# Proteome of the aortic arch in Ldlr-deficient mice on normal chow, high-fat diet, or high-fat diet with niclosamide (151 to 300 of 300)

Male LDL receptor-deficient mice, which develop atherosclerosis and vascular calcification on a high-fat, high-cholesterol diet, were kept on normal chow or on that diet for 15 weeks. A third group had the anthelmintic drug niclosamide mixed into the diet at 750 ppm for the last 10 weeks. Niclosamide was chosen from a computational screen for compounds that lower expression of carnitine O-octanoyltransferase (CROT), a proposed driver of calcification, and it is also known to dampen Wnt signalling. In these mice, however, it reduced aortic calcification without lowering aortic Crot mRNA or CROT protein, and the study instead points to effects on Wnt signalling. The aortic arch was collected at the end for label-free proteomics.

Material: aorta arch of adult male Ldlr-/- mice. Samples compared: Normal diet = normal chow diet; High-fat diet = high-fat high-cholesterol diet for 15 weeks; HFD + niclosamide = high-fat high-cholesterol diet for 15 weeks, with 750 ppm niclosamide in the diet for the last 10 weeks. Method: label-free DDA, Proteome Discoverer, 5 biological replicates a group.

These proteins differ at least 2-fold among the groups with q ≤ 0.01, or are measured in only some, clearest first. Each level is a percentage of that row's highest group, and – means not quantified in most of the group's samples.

• Cytosolic non-specific dipeptidase (Cndp2)	Normal diet = 44, High-fat diet = 93, HFD + niclosamide = 100
• Tropomyosin alpha-4 chain (Tpm4)	Normal diet = 45, High-fat diet = 100, HFD + niclosamide = 81
• Cytochrome c, somatic (Cycs)	Normal diet = 34, High-fat diet = 32, HFD + niclosamide = 100
• Asporin (Aspn)	Normal diet = 100, High-fat diet = 53, HFD + niclosamide = 42
• Collagen alpha-6(VI) chain (Col6a6)	Normal diet = 100, High-fat diet = 47, HFD + niclosamide = 42
• Glycerol-3-phosphate dehydrogenase 1-like protein (Gpd1l)	Normal diet = 100, High-fat diet = 71, HFD + niclosamide = 32
• Inter-alpha-trypsin inhibitor heavy chain H3 (Itih3)	Normal diet = 39, High-fat diet = 96, HFD + niclosamide = 100
• C-reactive protein (Crp)	Normal diet = 30, High-fat diet = 100, HFD + niclosamide = –
• Peflin (Pef1)	Normal diet = 100, High-fat diet = 85, HFD + niclosamide = 29
• Hydroxyacylglutathione hydrolase, mitochondrial (Hagh)	Normal diet = 36, High-fat diet = 78, HFD + niclosamide = 100
• Fatty acid-binding protein, heart (Fabp3)	Normal diet = 29, High-fat diet = 43, HFD + niclosamide = 100
• Prostaglandin reductase 2 (Ptgr2)	Normal diet = 36, High-fat diet = 34, HFD + niclosamide = 100
• Filamin, alpha (Flna)	Normal diet = 100, High-fat diet = 55, HFD + niclosamide = 48
• Calponin-1 (Cnn1)	Normal diet = 100, High-fat diet = 51, HFD + niclosamide = 43
• Polypyrimidine tract-binding protein 1 (Ptbp1)	Normal diet = 30, High-fat diet = 100, HFD + niclosamide = 42
• Creatine kinase M-type (Ckm)	Normal diet = 26, High-fat diet = 44, HFD + niclosamide = 100
• Large ribosomal subunit protein uL24 (Rpl26)	Normal diet = 47, High-fat diet = 100, HFD + niclosamide = 93
• Barrier-to-autointegration factor (Banf1)	Normal diet = 100, High-fat diet = 75, HFD + niclosamide = 39
• Pigment epithelium-derived factor (Serpinf1)	Normal diet = 37, High-fat diet = 100, HFD + niclosamide = 77
• CLIP-associating protein 1 (Clasp1)	Normal diet = 96, High-fat diet = 100, HFD + niclosamide = 26
• Glycosyl-phosphatidylinositol-specific phospholipase D (Gpld1)	Normal diet = 26, High-fat diet = 72, HFD + niclosamide = 100
• Hexokinase-2 (Hk2)	Normal diet = 37, High-fat diet = 78, HFD + niclosamide = 100
• V-type proton ATPase subunit B, brain isoform (Atp6v1b2)	Normal diet = 41, High-fat diet = 90, HFD + niclosamide = 100
• Lysosome-associated membrane glycoprotein 1 (Lamp1)	Normal diet = 44, High-fat diet = 91, HFD + niclosamide = 100
• Annexin A11 (Anxa11)	Normal diet = 100, High-fat diet = 46, HFD + niclosamide = 46
• Destrin (Dstn)	Normal diet = 100, High-fat diet = 49, HFD + niclosamide = 49
• Purine nucleoside phosphorylase (Pnp)	Normal diet = 45, High-fat diet = 77, HFD + niclosamide = 100
• Filamin-C (Flnc)	Normal diet = 100, High-fat diet = 59, HFD + niclosamide = 45
• Laminin subunit alpha-4 (Lama4)	Normal diet = 100, High-fat diet = 57, HFD + niclosamide = 42
• Plasminogen (Plg)	Normal diet = 43, High-fat diet = 80, HFD + niclosamide = 100
• Phosphoglycerate mutase 2 (Pgam2)	Normal diet = 34, High-fat diet = 42, HFD + niclosamide = 100
• Transcription elongation factor A protein-like 5 (Tceal5)	Normal diet = 100, High-fat diet = 55, HFD + niclosamide = 41
• V-type proton ATPase subunit d 1 (Atp6v0d1)	Normal diet = 40, High-fat diet = 100, HFD + niclosamide = 98
• Complement C5 (C5)	Normal diet = 42, High-fat diet = 100, HFD + niclosamide = 96
• Methylmalonyl-CoA epimerase, mitochondrial (Mcee)	Normal diet = 58, High-fat diet = 32, HFD + niclosamide = 100
• Testin (Tes)	Normal diet = 100, High-fat diet = 52, HFD + niclosamide = 46
• Tenascin (Tnc)	Normal diet = 33, High-fat diet = 100, HFD + niclosamide = 81
• Uveal autoantigen with coiled-coil domains and ankyrin repeats (Uaca)	Normal diet = 100, High-fat diet = 52, HFD + niclosamide = 43
• Complement C3 (C3)	Normal diet = 46, High-fat diet = 100, HFD + niclosamide = 89
• Immunoglobulin kappa constant (Igkc)	Normal diet = 26, High-fat diet = 62, HFD + niclosamide = 100
• C-type lectin domain family 11 member A (Clec11a)	Normal diet = 32, High-fat diet = 100, HFD + niclosamide = 84
• Glutathione S-transferase theta-3 (Gstt3)	Normal diet = 100, High-fat diet = 68, HFD + niclosamide = 43
• Fibulin-2 (Fbln2)	Normal diet = 40, High-fat diet = 96, HFD + niclosamide = 100
• Apolipoprotein C-I (Apoc1)	Normal diet = 46, High-fat diet = 100, HFD + niclosamide = 96
• Inter-alpha-trypsin inhibitor heavy chain H2 (Itih2)	Normal diet = 45, High-fat diet = 100, HFD + niclosamide = 98
• Protein phosphatase 1 regulatory subunit 12C (Ppp1r12c)	Normal diet = 100, High-fat diet = 53, HFD + niclosamide = 43
• Phosphoglucomutase-like protein 5 (Pgm5)	Normal diet = 100, High-fat diet = 50, HFD + niclosamide = 50
• Ragulator complex protein LAMTOR1 (Lamtor1)	Normal diet = 43, High-fat diet = 100, HFD + niclosamide = 98
• Huntingtin-interacting protein 1 (Hip1)	Normal diet = 100, High-fat diet = 62, HFD + niclosamide = 43
• Apoptosis-associated speck-like protein containing a CARD (Pycard)	Normal diet = 47, High-fat diet = 88, HFD + niclosamide = 100
• Sushi domain-containing 5 (Susd5)	Normal diet = 100, High-fat diet = 47, HFD + niclosamide = 50
• Adenylyl cyclase-associated protein 2 (Cap2)	Normal diet = 100, High-fat diet = 51, HFD + niclosamide = 50
• D-glutamate cyclase, mitochondrial (Dglucy)	Normal diet = 48, High-fat diet = 48, HFD + niclosamide = 100
• Synaptic vesicle membrane protein VAT-1 homolog (Vat1)	Normal diet = 41, High-fat diet = 100, HFD + niclosamide = 99
• Alpha-sarcoglycan (Sgca)	Normal diet = 100, High-fat diet = 39, HFD + niclosamide = 42
• Protein phosphatase 1 regulatory subunit 14A (Ppp1r14a)	Normal diet = 100, High-fat diet = 45, HFD + niclosamide = 51
• ATP-binding cassette sub-family E member 1 (Abce1)	Normal diet = 100, High-fat diet = 92, HFD + niclosamide = 37
• Purkinje cell protein 4-like protein 1 (Pcp4l1)	Normal diet = 100, High-fat diet = 40, HFD + niclosamide = 75
• Large ribosomal subunit protein uL22 (Rpl17)	Normal diet = 42, High-fat diet = 100, HFD + niclosamide = 74
• Zyxin (Zyx)	Normal diet = 100, High-fat diet = 48, HFD + niclosamide = 56
• Nestin (Nes)	Normal diet = 100, High-fat diet = 60, HFD + niclosamide = 40
• Apolipoprotein A-I (Apoa1)	Normal diet = 38, High-fat diet = 60, HFD + niclosamide = 100
• Dystrophin (Dmd)	Normal diet = 100, High-fat diet = 61, HFD + niclosamide = 50
• Acyl-coenzyme A thioesterase 13 (Acot13)	Normal diet = 41, High-fat diet = 48, HFD + niclosamide = 100
• Histone H2B type 1-P (Hist1h2bp)	Normal diet = 99, High-fat diet = 100, HFD + niclosamide = 36
• Ferritin (Ftl1)	Normal diet = 42, High-fat diet = 75, HFD + niclosamide = 100
• Pre-B-cell leukemia transcription factor-interacting protein 1 (Pbxip1)	Normal diet = 100, High-fat diet = 49, HFD + niclosamide = 48
• Immunoglobulin heavy constant mu (Ighm)	Normal diet = 32, High-fat diet = 89, HFD + niclosamide = 100
• Catalase (Cat)	Normal diet = 46, High-fat diet = 79, HFD + niclosamide = 100
• Myosin phosphatase Rho-interacting protein (Mprip)	Normal diet = 100, High-fat diet = 90, HFD + niclosamide = 40
• Murinoglobulin-1 (Mug1)	Normal diet = 45, High-fat diet = 66, HFD + niclosamide = 100
• Golgi integral membrane protein 4 (Golim4)	Normal diet = 47, High-fat diet = 100, HFD + niclosamide = 86
• Four and a half LIM domains protein 3 (Fhl3)	Normal diet = 100, High-fat diet = 39, HFD + niclosamide = 43
• 5'-AMP-activated protein kinase subunit beta-2 (Prkab2)	Normal diet = 100, High-fat diet = 85, HFD + niclosamide = 41
• Plasma protease C1 inhibitor (Serping1)	Normal diet = 38, High-fat diet = 74, HFD + niclosamide = 100
• A-kinase anchor protein 12 (Akap12)	Normal diet = 100, High-fat diet = 41, HFD + niclosamide = 69
• PDZ and LIM domain protein 3 (Pdlim3)	Normal diet = 100, High-fat diet = 49, HFD + niclosamide = 60
• 26S proteasome non-ATPase regulatory subunit 14 (Psmd14)	Normal diet = 100, High-fat diet = 77, HFD + niclosamide = 48
• IST1 homolog (Ist1)	Normal diet = 100, High-fat diet = 49, HFD + niclosamide = 46
• V-type proton ATPase subunit C 1 (Atp6v1c1)	Normal diet = 40, High-fat diet = 100, HFD + niclosamide = 75
• Ceruloplasmin (Cp)	Normal diet = 47, High-fat diet = 95, HFD + niclosamide = 100
• Inhibitor of carbonic anhydrase (Inhca)	Normal diet = 42, High-fat diet = 82, HFD + niclosamide = 100
• Collagen alpha-1(XIV) chain (Col14a1)	Normal diet = 44, High-fat diet = 100, HFD + niclosamide = 69
• Dehydrogenase/reductase SDR family member 4 (Dhrs4)	Normal diet = 47, High-fat diet = 69, HFD + niclosamide = 100
• OCIA domain-containing protein 1 (Ociad1)	Normal diet = 38, High-fat diet = 70, HFD + niclosamide = 100
• Hydroxyacyl-coenzyme A dehydrogenase, mitochondrial (Hadh)	Normal diet = 51, High-fat diet = 34, HFD + niclosamide = 100
• Protein S100-A1 (S100a1)	Normal diet = 42, High-fat diet = 57, HFD + niclosamide = 100
• Protein phosphatase 1 regulatory subunit 12B (Ppp1r12b)	Normal diet = 100, High-fat diet = 51, HFD + niclosamide = 49
• Ras-related protein Rab-8B (Rab8b)	Normal diet = 33, High-fat diet = 93, HFD + niclosamide = 100
• Argininosuccinate synthase (Ass1)	Normal diet = 38, High-fat diet = 100, HFD + niclosamide = 100
• Plasma kallikrein (Klkb1)	Normal diet = 46, High-fat diet = 92, HFD + niclosamide = 100
• LIM and senescent cell antigen-like-containing domain protein 2 (Lims2)	Normal diet = 100, High-fat diet = 42, HFD + niclosamide = –
• Caveolin-2 (Cav2)	Normal diet = 100, High-fat diet = 46, HFD + niclosamide = 53
• Aspartate aminotransferase, mitochondrial (Got2)	Normal diet = 54, High-fat diet = 46, HFD + niclosamide = 100
• Golgin subfamily A member 3 (Golga3)	Normal diet = 100, High-fat diet = 99, HFD + niclosamide = 40
• Ubiquitin carboxyl-terminal hydrolase 9X (Usp9x)	Normal diet = 100, High-fat diet = 88, HFD + niclosamide = 36
• Apolipoprotein C-III (Apoc3)	Normal diet = 34, High-fat diet = 65, HFD + niclosamide = 100
• Beta-sarcoglycan (Sgcb)	Normal diet = 100, High-fat diet = 61, HFD + niclosamide = 34
• Hemopexin (Hpx)	Normal diet = 48, High-fat diet = 100, HFD + niclosamide = 87
• Xaa-Pro dipeptidase (Pepd)	Normal diet = 46, High-fat diet = 81, HFD + niclosamide = 100
• Histone H1.1 (H1-1)	Normal diet = 43, High-fat diet = 100, HFD + niclosamide = 53
• Calcium/calmodulin-dependent protein kinase (Camk2g)	Normal diet = 100, High-fat diet = 65, HFD + niclosamide = 46
• Xin actin-binding repeat-containing protein 1 (Xirp1)	Normal diet = 100, High-fat diet = 46, HFD + niclosamide = 48
• Small ribosomal subunit protein uS19 (Rps15)	Normal diet = 34, High-fat diet = 100, HFD + niclosamide = 83
• Prolyl endopeptidase (Prep)	Normal diet = 100, High-fat diet = 75, HFD + niclosamide = 49
• Delta(3,5)-Delta(2,4)-dienoyl-CoA isomerase, mitochondrial (Ech1)	Normal diet = 45, High-fat diet = 41, HFD + niclosamide = 100
• LIM and calponin homology domains-containing protein 1 (Limch1)	Normal diet = 100, High-fat diet = 46, HFD + niclosamide = 46
• Vitamin D-binding protein (Gc)	Normal diet = 46, High-fat diet = 90, HFD + niclosamide = 100
• L-lactate dehydrogenase B chain (Ldhb)	Normal diet = 46, High-fat diet = 52, HFD + niclosamide = 100
• 55 kDa erythrocyte membrane protein (Mpp1)	Normal diet = 37, High-fat diet = 77, HFD + niclosamide = 100
• CYFIP-related Rac1 interactor B (Cyrib)	Normal diet = 35, High-fat diet = 97, HFD + niclosamide = 100
• Sorting nexin-12 (Snx12)	Normal diet = 48, High-fat diet = 72, HFD + niclosamide = 100
• Predicted gene 20521 (Gm20521)	Normal diet = 100, High-fat diet = 44, HFD + niclosamide = 92
• Malate dehydrogenase, cytoplasmic (Mdh1)	Normal diet = 47, High-fat diet = 51, HFD + niclosamide = 100
• Guanine nucleotide-binding protein G(i) subunit alpha-1 (Gnai1)	Normal diet = 100, High-fat diet = 60, HFD + niclosamide = 49
• Cytochrome P450 1B1 (Cyp1b1)	Normal diet = –, High-fat diet = 100, HFD + niclosamide = 47
• Isocitrate dehydrogenase [NADP], mitochondrial (Idh2)	Normal diet = 46, High-fat diet = 52, HFD + niclosamide = 100
• Complement component C9 (C9)	Normal diet = 46, High-fat diet = 100, HFD + niclosamide = 91
• Malate dehydrogenase, mitochondrial (Mdh2)	Normal diet = 48, High-fat diet = 51, HFD + niclosamide = 100
• Estradiol 17-beta-dehydrogenase 11 (Hsd17b11)	Normal diet = 50, High-fat diet = 93, HFD + niclosamide = 100
• Electron transfer flavoprotein subunit alpha, mitochondrial (Etfa)	Normal diet = 52, High-fat diet = 43, HFD + niclosamide = 100
• Flavin-containing monooxygenase 3 (Fmo3)	Normal diet = 100, High-fat diet = 67, HFD + niclosamide = 48
• CAAX prenyl protease 1 homolog (Zmpste24)	Normal diet = 47, High-fat diet = 95, HFD + niclosamide = 100
• Y-box-binding protein 1 (Ybx1)	Normal diet = 48, High-fat diet = 79, HFD + niclosamide = 100
• Adenylate kinase 4, mitochondrial (Ak4)	Normal diet = 49, High-fat diet = 39, HFD + niclosamide = 100
• Bradykinin (Kng1)	Normal diet = 48, High-fat diet = 80, HFD + niclosamide = 100
• Proliferating cell nuclear antigen (Pcna)	Normal diet = 57, High-fat diet = 100, HFD + niclosamide = 39
• Inorganic pyrophosphatase 2, mitochondrial (Ppa2)	Normal diet = 64, High-fat diet = 49, HFD + niclosamide = 100
• Enoyl-CoA delta isomerase 1, mitochondrial (Eci1)	Normal diet = 55, High-fat diet = 45, HFD + niclosamide = 100
• Tight junction protein ZO-2 (Tjp2)	Normal diet = 100, High-fat diet = 56, HFD + niclosamide = 43
• Programmed cell death protein 5 (Pdcd5)	Normal diet = 48, High-fat diet = 100, HFD + niclosamide = 60
• Apolipoprotein A-II (Apoa2)	Normal diet = 45, High-fat diet = 58, HFD + niclosamide = 100
• N(4)-(beta-N-acetylglucosaminyl)-L-asparaginase (Aga)	Normal diet = 42, High-fat diet = 100, HFD + niclosamide = 48
• Scavenger receptor class A member 3 (Scara3)	Normal diet = 42, High-fat diet = 100, HFD + niclosamide = 65
• Nesprin-1 (Syne1)	Normal diet = 100, High-fat diet = 69, HFD + niclosamide = 43
• H-2 class I histocompatibility antigen, Q10 alpha chain (H2-Q10)	Normal diet = 47, High-fat diet = 59, HFD + niclosamide = 100
• Palladin (Palld)	Normal diet = 100, High-fat diet = 64, HFD + niclosamide = 47
• Programmed cell death protein 10 (Pdcd10)	Normal diet = 48, High-fat diet = 57, HFD + niclosamide = 100
• Immunoglobulin heavy constant alpha (Igha)	Normal diet = 43, High-fat diet = 100, HFD + niclosamide = 75
• Fumarate hydratase, mitochondrial (Fh)	Normal diet = 59, High-fat diet = 47, HFD + niclosamide = 100
• Dehydrogenase/reductase SDR family member 1 (Dhrs1)	Normal diet = 50, High-fat diet = 100, HFD + niclosamide = 76
• Adenylosuccinate synthetase isozyme 2 (Adss2)	Normal diet = 49, High-fat diet = 52, HFD + niclosamide = 100
• Protein flightless-1 homolog (Flii)	Normal diet = 100, High-fat diet = 47, HFD + niclosamide = 63
• Ubiquinone biosynthesis protein COQ9, mitochondrial (Coq9)	Normal diet = 74, High-fat diet = 46, HFD + niclosamide = 100
• Proteoglycan 4 (Prg4)	Normal diet = –, High-fat diet = 100, HFD + niclosamide = 46
• Cold shock domain-containing protein E1 (Csde1)	Normal diet = 96, High-fat diet = 100, HFD + niclosamide = 49
• Transthyretin (Ttr)	Normal diet = 49, High-fat diet = 82, HFD + niclosamide = 100
• Elongation factor G, mitochondrial (Gfm1)	Normal diet = 61, High-fat diet = 49, HFD + niclosamide = 100
• Ubiquitin-conjugating enzyme E2 variant 2 (Ube2v2)	Normal diet = 68, High-fat diet = 50, HFD + niclosamide = 100
• Guanylate-binding protein 9 (Gbp9)	Normal diet = 49, High-fat diet = 93, HFD + niclosamide = 100